**Polar metabolites in mouse liver after intermittent fasting in wild-type, Klb knockout and Tbx3 knockout mice (HILIC, positive mode)**

Adult mice were kept on ad libitum feeding or switched to intermittent fasting for three weeks, and their livers were extracted for polar metabolites. Wild-type animals were compared with mice lacking Klb, the beta-Klotho co-receptor through which the gut hormone FGF15 signals to hepatocytes, and with mice lacking Tbx3, a transcription factor that acts downstream of WNT signalling in liver. The study links intermittent fasting to a burst of hepatocyte proliferation driven by FGF15 and WNT.

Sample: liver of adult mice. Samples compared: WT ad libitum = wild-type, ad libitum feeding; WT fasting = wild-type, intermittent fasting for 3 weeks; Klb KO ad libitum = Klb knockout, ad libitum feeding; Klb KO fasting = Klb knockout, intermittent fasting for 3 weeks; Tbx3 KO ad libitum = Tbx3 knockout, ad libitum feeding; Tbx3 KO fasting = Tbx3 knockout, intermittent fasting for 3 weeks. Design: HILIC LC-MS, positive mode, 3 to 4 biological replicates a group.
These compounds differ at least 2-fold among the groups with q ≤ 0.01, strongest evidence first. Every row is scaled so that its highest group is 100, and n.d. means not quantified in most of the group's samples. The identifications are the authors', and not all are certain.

| metabolite | WT ad libitum | WT fasting | Klb KO ad libitum | Klb KO fasting | Tbx3 KO ad libitum | Tbx3 KO fasting |
| --- | --- | --- | --- | --- | --- | --- |
| Ophthalmic acid | 70 | 12 | 75 | 100 | 43 | 8 |
| Ser-Arg | 70 | 28 | 64 | 100 | 29 | 16 |
| N6,N6-Dimethyllysine | 100 | 61 | 100 | 88 | 83 | 22 |
| Equol | 12 | 100 | 10 | 12 | 27 | 78 |
| Gln-Ala | 95 | 15 | 56 | 100 | 19 | 19 |
| 4-Guanidinobutyric acid | 16 | 100 | 25 | 18 | 68 | 71 |
| Carnosine | 100 | 26 | 58 | 82 | 33 | 22 |
| Putrescine | 25 | 100 | 34 | 34 | 37 | 96 |
| Guanidinosuccinic acid | 100 | 54 | 20 | 55 | 48 | 30 |
| Arginyl-tyrosine | 100 | 45 | 63 | 93 | 52 | 29 |
| Thiamine monophosphate | 100 | 28 | 87 | 83 | 67 | 49 |
| Adipoylcarnitine | 23 | 35 | 36 | 69 | 100 | 18 |
| PC 18:1_14:0 | 40 | 100 | 39 | 28 | 24 | 53 |
| 1-Methylhistidine | 98 | 33 | 91 | 100 | 65 | 45 |
| N-alpha-Acetyllysine | 31 | 56 | 43 | 32 | 100 | 52 |
| LPA 16:0 | 52 | 100 | 39 | 66 | 24 | 40 |
| 3-Methylhistidine | 100 | 41 | 100 | 96 | 47 | 38 |
| LPC O-18:1 | 63 | 36 | 100 | 55 | 57 | 29 |
| CAR 5:0 | 38 | 100 | 33 | 57 | 52 | 90 |
| Cytosine | 44 | 100 | 36 | 59 | 42 | 84 |
| Hypotaurine | 36 | 75 | 40 | 39 | 66 | 100 |
| Aspartic acid | 100 | 60 | 99 | 84 | 99 | 45 |
| Trigonelline | 75 | 100 | 54 | 43 | 73 | 89 |
| PC 16:0_20:5 | 65 | 100 | 57 | 44 | 63 | 78 |

In wild-type and Tbx3 knockout livers, fasting goes with lower ophthalmic acid, carnosine and the dipeptide Ser-Arg, and with higher putrescine and the soy-derived microbial metabolite equol; in wild-type liver Gln-Ala also falls and 4-guanidinobutyric acid rises. Klb knockout livers under fasting keep these molecules at ad libitum-like levels, consistent with FGF15 signalling through beta-Klotho being needed for part of the hepatic response. The time since the last meal at collection is not stated, and it can strongly affect liver metabolites.